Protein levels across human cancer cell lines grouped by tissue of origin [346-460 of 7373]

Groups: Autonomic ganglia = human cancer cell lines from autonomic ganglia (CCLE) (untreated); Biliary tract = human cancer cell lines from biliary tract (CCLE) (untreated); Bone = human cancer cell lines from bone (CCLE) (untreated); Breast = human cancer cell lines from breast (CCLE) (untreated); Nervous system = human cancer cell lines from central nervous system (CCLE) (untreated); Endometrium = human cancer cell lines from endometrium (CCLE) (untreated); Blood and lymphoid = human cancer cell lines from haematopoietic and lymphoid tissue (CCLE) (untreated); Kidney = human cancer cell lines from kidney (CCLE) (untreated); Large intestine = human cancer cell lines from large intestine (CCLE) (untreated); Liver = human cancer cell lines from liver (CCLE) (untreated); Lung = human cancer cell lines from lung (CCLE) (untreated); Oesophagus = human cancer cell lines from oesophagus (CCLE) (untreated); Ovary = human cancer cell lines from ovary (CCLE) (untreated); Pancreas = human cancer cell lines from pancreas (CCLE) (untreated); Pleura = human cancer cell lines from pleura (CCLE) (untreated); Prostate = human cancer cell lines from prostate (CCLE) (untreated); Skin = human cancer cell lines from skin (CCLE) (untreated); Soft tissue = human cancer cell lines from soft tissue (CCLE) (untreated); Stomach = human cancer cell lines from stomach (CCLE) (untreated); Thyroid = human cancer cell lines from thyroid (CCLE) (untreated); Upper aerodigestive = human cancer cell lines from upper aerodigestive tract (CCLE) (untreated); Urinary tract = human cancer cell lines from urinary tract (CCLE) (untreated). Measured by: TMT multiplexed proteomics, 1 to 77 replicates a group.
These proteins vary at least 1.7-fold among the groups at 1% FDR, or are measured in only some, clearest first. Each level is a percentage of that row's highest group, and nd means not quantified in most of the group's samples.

Gene	Protein id	Name	Autonomic ganglia	Biliary tract	Bone	Breast	Nervous system	Endometrium	Blood and lymphoid	Kidney	Large intestine	Liver	Lung	Oesophagus	Ovary	Pancreas	Pleura	Prostate	Skin	Soft tissue	Stomach	Thyroid	Upper aerodigestive	Urinary tract
STXBP2	Q15833	Syntaxin-binding protein 2	14	53	33	67	11	65	51	100	71	51	46	59	54	66	78	60	21	13	58	62	58	55
PTK7	Q13308	Inactive tyrosine-protein kinase 7	53	37	72	53	64	94	12	12	34	19	33	52	52	26	27	25	15	100	30	51	54	44
MAP7	Q14244	Ensconsin	11	18	7	33	8	38	12	16	59	14	20	36	14	32	12	100	9	7	35	6	25	17
MOXD1	Q6UVY6	DBH-like monooxygenase protein 1	100	4	12	9	58	9	5	16	5	9	7	7	10	7	31	10	24	6	5	33	10	26
TEAD2	Q15562	Transcriptional enhancer factor TEF-4	64	92	100	58	76	76	15	49	62	70	64	71	96	74	88	42	55	82	52	92	64	88
STMN1	P16949	Stathmin	31	12	45	28	20	26	100	22	25	19	23	16	22	28	15	25	27	25	19	24	15	42
STAT5A	P42229	Signal transducer and activator of transcription 5A	23	30	16	32	35	27	100	40	46	39	35	28	29	30	62	24	47	26	37	55	27	30
PKP2	Q99959	Plakophilin-2	15	43	45	36	16	50	12	23	92	52	26	79	52	60	29	24	13	12	100	13	83	38
GSN	P06396	Gelsolin	16	12	21	41	39	16	19	13	30	18	20	17	24	25	31	10	100	43	21	41	23	34
HKDC1	Q2TB90	Hexokinase HKDC1	18	62	6	8	10	8	6	100	9	20	8	8	8	10	7	7	8	8	7	6	13	10
TNC	P24821	Tenascin	7	6	18	7	91	8	4	6	6	6	7	8	6	7	5	9	25	15	5	100	23	7
SERBP1	Q8NC51	SERPINE1 mRNA-binding protein 1	43	23	33	37	29	37	100	40	47	33	39	40	32	36	35	37	42	36	44	30	34	43
KCNAB2	Q13303	Voltage-gated potassium channel subunit beta-2	10	26	26	22	24	20	100	36	39	15	26	18	18	21	22	31	37	15	31	30	23	20
CDH17	Q12864	Cadherin-17	9	nd	nd	6	6	nd	6	9	100	26	5	4	5	7	6	5	6	9	20	3	7	nd
PLEC	Q15149	Plectin	20	37	27	31	37	16	11	42	27	23	35	37	31	52	100	13	29	30	43	98	57	35
CLEC11A	Q9Y240	C-type lectin domain family 11 member A	4	8	21	5	5	5	28	4	6	5	6	4	6	5	100	4	13	11	6	16	7	5
ZNF185	O15231	Zinc finger protein 185	5	100	8	33	6	25	6	13	17	8	15	32	25	36	29	11	6	5	10	51	23	20
DLG5	Q8TDM6	Disks large homolog 5	61	100	63	59	61	63	20	69	45	51	49	63	55	70	66	64	33	60	38	76	71	72
TBCA	O75347	Tubulin-specific chaperone A	49	15	30	36	25	28	100	37	38	30	33	22	21	31	29	32	53	53	36	28	24	39
KIAA1143	Q96AT1	Uncharacterized protein KIAA1143	28	21	19	29	20	29	100	23	38	25	28	27	20	26	19	43	32	32	36	13	15	35
ESRP1	Q6NXG1	Epithelial splicing regulatory protein 1	16	11	15	59	10	73	12	12	56	14	15	75	12	49	9	100	12	11	87	13	82	45
ARHGAP9	Q9BRR9	Rho GTPase-activating protein 9	nd	nd	17	nd	14	11	100	nd	nd	nd	nd	nd	nd	nd	nd	11	nd	14	nd	13	15	nd
SSNA1	O43805	Microtubule nucleation factor SSNA1	20	10	21	29	18	27	100	28	31	22	26	24	22	20	20	35	31	28	29	22	22	39
ANXA2	P07355	Annexin A2	34	38	20	37	65	33	15	73	44	39	37	47	53	56	76	10	32	33	49	100	73	47
PLEK2	Q9NYT0	Pleckstrin-2	nd	nd	8	11	5	26	6	23	33	9	21	20	13	46	16	16	9	6	100	49	40	21
TNFRSF12A	Q9NP84	Tumor necrosis factor receptor superfamily member 12A	31	24	12	19	44	37	6	63	14	18	21	19	30	34	40	13	21	21	33	100	30	nd
SNCA	P37840	Alpha-synuclein	25	5	27	6	7	7	12	11	5	5	8	13	11	7	35	6	100	5	4	18	11	12
TGM2	P21980	Protein-glutamine gamma-glutamyltransferase 2	15	5	3	3	8	4	4	39	3	7	9	3	7	32	100	7	6	2	4	63	6	15
IRF2	P14316	Interferon regulatory factor 2	58	32	27	32	29	23	100	29	36	37	35	33	37	40	22	24	36	28	41	19	45	50
HTATIP2	Q9BUP3	Protein HTATIP2	61	74	48	48	26	53	39	89	74	52	73	100	38	91	73	31	54	7	40	57	96	67
UPP1	Q16831	Uridine phosphorylase 1	15	89	22	21	46	18	10	45	18	17	26	27	25	39	20	10	96	19	30	100	67	28
TMTC3	Q6ZXV5	Protein O-mannosyl-transferase TMTC3	53	68	63	61	85	57	23	95	38	69	70	69	60	59	92	78	50	73	43	100	99	60
PAX5	Q02548	Paired box protein Pax-5	4	6	7	nd	4	4	100	nd	nd	nd	nd	nd	nd	nd	4	nd	nd	3	nd	<1	nd	nd
YBX2	Q9Y2T7	Y-box-binding protein 2	32	nd	54	50	14	100	13	33	81	25	35	31	52	15	19	44	20	24	40	<1	20	17
SDC4	P31431	Syndecan-4	15	28	28	41	36	40	8	51	34	37	32	51	59	44	61	19	22	36	47	53	100	76
EHD2	Q9NZN4	EH domain-containing protein 2	17	8	11	15	53	8	11	100	10	11	16	22	14	22	34	8	14	15	15	89	41	14
AMER2	Q8N7J2	APC membrane recruitment protein 2	nd	nd	100	nd	nd	nd	nd	nd	nd	nd	nd	nd	nd	nd	9	nd	nd	4	nd	<1	nd	nd
CENPV	Q7Z7K6	Centromere protein V	76	6	75	34	20	62	51	19	60	100	65	51	43	51	78	28	21	52	65	16	20	30
VCAM1	P19320	Vascular cell adhesion protein 1	16	nd	7	nd	100	4	3	28	4	6	4	4	5	nd	6	nd	4	6	4	3	nd	4
POGLUT2	Q6UW63	Protein O-glucosyltransferase 2	34	100	20	12	25	18	7	40	8	20	13	14	16	12	12	11	14	28	11	17	17	22
SLC35F6	Q8N357	Solute carrier family 35 member F6	30	69	30	37	51	36	14	61	26	26	35	31	34	38	100	26	37	40	35	40	50	26
LLGL2	Q6P1M3	LLGL scribble cell polarity complex component 2	21	66	23	66	18	73	20	44	88	41	36	46	62	48	17	55	21	26	100	18	38	26
PPP1R11	O60927	E3 ubiquitin-protein ligase PPP1R11	51	7	36	39	29	30	100	41	46	28	37	28	34	42	17	33	46	32	51	15	23	28
DUT	P33316	Deoxyuridine 5'-triphosphate nucleotidohydrolase, mitochondrial	44	21	40	29	28	29	100	23	34	22	37	32	33	31	17	35	40	33	23	25	25	31
ABLIM1	Q5T6N4		98	100	38	48	37	65	15	74	68	81	39	58	44	69	10	45	20	14	61	12	41	30
NECTIN2	Q92692	Nectin-2	51	91	100	55	68	71	22	43	40	68	48	58	64	66	49	52	28	65	52	56	44	60
HMGB1	P09429	High mobility group protein B1	27	25	32	34	21	25	100	31	48	28	27	25	28	28	17	23	34	34	46	25	23	31
FKBP10	Q96AY3	Peptidyl-prolyl cis-trans isomerase FKBP10	55	76	34	23	69	51	8	32	14	24	22	25	27	21	37	24	41	100	28	51	20	30
CNN3	Q15417	Calponin-3	60	24	78	48	89	32	13	68	16	45	31	18	34	25	58	26	39	100	35	81	22	50
NR2F1	P10589	COUP transcription factor 1	41	100	49	41	54	45	16	50	37	52	40	43	49	66	81	43	28	84	30	82	38	65
GRB2	P62993	Growth factor receptor-bound protein 2	42	30	34	37	34	31	100	37	41	33	34	28	24	31	27	43	34	27	36	26	25	37
ADGRG6	Q86SQ4	Adhesion G-protein coupled receptor G6	20	100	7	14	9	18	7	22	16	28	20	33	15	44	33	29	18	10	13	15	35	30
EFNB1	P98172	Ephrin-B1	35	28	100	22	24	38	13	23	44	22	20	35	41	54	35	16	16	19	80	53	67	23
LRRC8E	Q6NSJ5	Volume-regulated anion channel subunit LRRC8E	nd	67	41	68	71	100	16	74	38	60	46	60	53	45	73	80	24	24	52	100	95	63
RBMS3	Q6XE24	RNA-binding motif, single-stranded-interacting protein 3	100	20	39	21	43	20	18	39	10	30	31	38	39	28	88	6	41	37	21	95	26	25
HPCAL4	Q9UM19	Hippocalcin-like protein 4	17	12	27	8	27	8	7	8	100	37	10	26	14	11	11	9	8	7	17	14	47	6
PTGFRN	Q9P2B2	Prostaglandin F2 receptor negative regulator	35	90	44	42	80	76	13	35	39	37	27	65	41	28	47	28	37	64	34	80	100	40
NRP2	O60462	Neuropilin-2	10	43	11	16	100	11	12	44	18	15	18	20	15	32	46	10	85	13	14	57	40	11
INPP5F	Q9Y2H2	Phosphatidylinositide phosphatase SAC2	19	38	19	18	26	20	19	22	20	18	20	19	18	26	21	20	100	19	21	36	20	20
NFATC2	Q13469	Nuclear factor of activated T-cells, cytoplasmic 2	10	13	15	20	12	18	100	12	14	15	16	10	15	22	12	20	43	11	30	21	14	13
FARP1	Q9Y4F1	FERM, ARHGEF and pleckstrin domain-containing protein 1	49	100	24	39	55	58	12	69	30	57	31	27	50	29	39	35	46	34	34	37	19	35
CGN	Q9P2M7	Cingulin	13	91	18	31	11	77	13	11	42	33	26	50	33	47	8	100	13	22	61	7	28	19
LAMA3	Q16787	Laminin subunit alpha-3	8	25	10	14	10	23	10	22	23	15	15	29	76	42	19	50	10	13	49	31	100	16
ABHD14B	Q96IU4	Putative protein-lysine deacylase ABHD14B	28	31	26	34	26	21	100	34	62	24	34	16	27	30	38	42	46	25	56	27	19	31
WASL	O00401	Actin nucleation-promoting factor WASL	100	57	53	54	60	56	20	73	59	54	48	38	46	66	54	64	70	55	48	51	43	47
CBFB	Q13951	Core-binding factor subunit beta	32	20	38	29	29	26	100	32	40	25	31	30	26	37	28	25	44	25	37	19	27	39
NR2F2	P24468	COUP transcription factor 2	31	56	69	64	52	63	15	67	43	66	43	74	58	82	97	51	43	74	50	90	50	100
F11R	Q9Y624	Junctional adhesion molecule A	9	60	12	47	16	100	17	38	45	38	32	76	49	48	18	57	14	15	49	28	82	60
AFAP1	Q8N556	Actin filament-associated protein 1	19	20	17	17	27	14	5	11	12	10	14	15	17	21	42	11	19	12	12	100	16	25
SPRY1	O43609	Protein sprouty homolog 1	100	6	2	6	6	42	7	7	11	9	11	10	35	34	4	13	20	9	10	11	10	8
LMNA	P02545	Prelamin-A/C	100	56	56	57	99	58	17	58	52	54	55	70	67	77	60	53	75	62	63	65	79	76
APP	P05067	Amyloid-beta precursor protein	79	83	48	73	66	83	18	66	53	48	54	53	62	82	70	100	53	78	59	78	63	71
TRIM29	Q14134	Tripartite motif-containing protein 29	6	10	9	8	6	6	6	6	14	6	6	51	12	8	5	7	7	6	11	9	100	9
IMUP	Q9GZP8	Immortalization up-regulated protein	6	nd	nd	36	4	36	5	89	67	11	40	61	98	100	nd	22	5	9	84	41	45	48
PKN1	Q16512	Serine/threonine-protein kinase N1	58	56	30	41	40	30	100	66	35	30	39	29	39	39	93	49	47	33	37	41	20	34
RND3	P61587	Rho-related GTP-binding protein RhoE	nd	49	19	19	53	23	7	35	18	18	19	27	19	17	100	8	19	21	21	85	32	26
RAB31	Q13636	Ras-related protein Rab-31	22	15	30	40	68	21	18	18	10	31	38	31	21	32	56	10	16	34	6	100	41	39
SGCE	B7Z2R4	Epsilon-sarcoglycan	26	nd	37	27	90	47	9	40	12	37	42	27	47	31	32	100	64	76	10	32	22	35
COL4A5	P29400	Collagen alpha-5(IV) chain	53	100	73	34	88	96	9	51	12	44	36	72	78	29	45	33	45	34	16	81	85	75
MACROH2A2	Q9P0M6	Core histone macro-H2A.2	71	39	100	15	7	32	5	9	21	23	17	16	26	23	14	35	6	23	6	12	31	27
ASPH	Q12797	Aspartyl/asparaginyl beta-hydroxylase	53	85	13	22	40	27	10	52	20	25	34	26	23	37	100	17	20	18	16	72	29	33
NR3C1	P04150	Glucocorticoid receptor	39	45	29	43	62	15	74	85	15	41	52	59	32	38	80	16	38	20	18	100	46	45
FAT2	Q9NYQ8	Protocadherin Fat 2	7	5	7	6	8	9	6	12	5	8	6	30	15	7	9	6	10	7	4	31	100	14
SORT1	Q99523	Sortilin	12	100	15	29	37	61	9	10	20	28	21	21	34	15	10	18	49	29	16	11	12	20
YIPF5	Q969M3	Protein YIPF5	58	52	36	50	94	48	18	61	31	47	42	39	54	48	44	32	46	56	44	100	49	56
CA2	P00918	Carbonic anhydrase 2	5	7	4	6	4	9	18	100	11	6	5	12	14	8	5	7	5	5	14	7	16	7
ITGA1	P56199	Integrin alpha-1	100	14	19	8	21	14	4	15	12	24	13	8	13	11	11	25	13	8	7	54	12	9
ECM1	Q16610	Extracellular matrix protein 1	40	30	26	15	59	11	17	16	22	17	14	14	11	13	13	11	100	68	33	18	22	29
MID1	O15344	E3 ubiquitin-protein ligase Midline-1	16	23	14	20	55	25	8	41	23	26	29	26	15	19	100	19	33	19	16	76	23	30
CYP2S1	Q96SQ9	Cytochrome P450 2S1	13	11	17	19	23	31	17	13	82	62	20	65	36	44	23	16	13	14	75	45	100	44
TNFAIP8	O95379	Tumor necrosis factor alpha-induced protein 8	17	19	22	40	31	16	100	52	35	32	32	32	24	27	41	25	26	29	49	48	40	52
SNX7	Q9UNH6	Sorting nexin-7	44	62	40	51	100	80	18	100	58	52	49	50	67	65	57	52	47	64	61	90	42	63
PEBP1	P30086	Phosphatidylethanolamine-binding protein 1	47	19	22	36	21	28	100	26	47	37	32	19	25	24	30	62	39	31	40	16	18	24
SOX13	Q9UN79	Transcription factor SOX-13	38	62	92	68	58	59	15	26	66	67	43	100	58	95	43	49	93	29	53	42	63	59
APOBR	Q0VD83	Apolipoprotein B receptor	11	13	7	12	9	8	100	13	37	nd	nd	9	9	12	13	nd	nd	11	12	7	15	11
SPON1	Q9HCB6	Spondin-1	nd	4	4	nd	nd	12	nd	nd	nd	3	nd	nd	100	4	3	nd	nd	nd	nd	2	nd	3
THYN1	Q9P016	Thymocyte nuclear protein 1	35	25	44	36	30	42	100	29	62	52	55	32	40	44	38	50	35	33	52	54	19	53
RIN1	Q13671	Ras and Rab interactor 1	27	13	5	9	18	5	5	19	15	9	13	9	15	16	100	4	19	23	25	65	20	16
APPL2	Q8NEU8	DCC-interacting protein 13-beta	42	100	26	38	80	40	18	53	48	38	38	33	34	45	78	63	48	37	46	47	28	48
ANKRD44	Q8N8A2	Serine/threonine-protein phosphatase 6 regulatory ankyrin repeat subunit B	43	44	47	32	34	25	96	57	22	28	30	17	21	25	24	27	100	19	21	32	19	27
MPP1	Q00013	55 kDa erythrocyte membrane protein	30	18	36	15	38	21	100	49	22	34	20	9	17	23	15	35	47	13	24	19	17	15
FABP7	O15540	Fatty acid-binding protein, brain	18	nd	18	17	61	18	12	19	15	14	15	17	17	18	10	20	100	15	16	20	12	20
TOR1AIP2	Q8NFQ8	Torsin-1A-interacting protein 2	100	62	51	44	55	67	19	45	39	47	40	61	43	58	31	40	40	48	45	46	51	53
CSK	P41240	Tyrosine-protein kinase CSK	34	24	29	41	30	26	100	36	42	31	32	28	28	25	37	25	50	30	37	38	26	31
PTPN13	Q12923	Tyrosine-protein phosphatase non-receptor type 13	18	100	53	13	15	19	7	33	15	16	14	23	24	15	21	12	15	9	8	15	19	15
NGFR	P08138	Tumor necrosis factor receptor superfamily member 16	9	5	24	5	9	4	4	4	3	6	4	29	4	7	3	3	28	18	3	7	100	6
GOLGA1	Q92805	Golgin subfamily A member 1	64	70	83	66	100	59	25	55	51	58	62	72	49	80	77	97	61	52	47	59	75	61
EVPL	Q92817	Envoplakin	17	18	17	60	14	74	16	31	61	22	27	78	22	100	25	27	15	14	36	25	82	26
IRAK4	Q9NWZ3	Interleukin-1 receptor-associated kinase 4	27	19	39	36	38	28	100	42	47	35	38	31	25	36	45	48	45	25	50	28	37	38
PARD6B	Q9BYG5	Partitioning defective 6 homolog beta	31	100	52	37	20	80	19	70	45	43	29	20	99	43	20	33	18	12	52	14	20	20
ERICH5	Q6P6B1	Glutamate-rich protein 5	nd	nd	100	31	18	38	23	28	34	56	47	nd	93	48	79	63	nd	nd	29	<1	44	31
GPATCH11	Q8N954	G patch domain-containing protein 11	46	32	33	29	31	35	100	41	37	31	37	32	32	30	34	40	45	32	33	20	30	27
TSC22D4	Q9Y3Q8	TSC22 domain family protein 4	42	27	37	35	23	24	100	39	43	25	29	22	25	33	34	27	49	26	43	21	26	30
RASAL2	Q9UJF2	Ras GTPase-activating protein nGAP	45	100	49	50	63	41	19	82	36	43	44	76	49	64	66	36	50	44	49	76	62	53
CDH3	P22223	Cadherin-3	8	6	18	20	8	19	7	8	12	9	10	76	11	22	9	13	7	7	15	8	100	31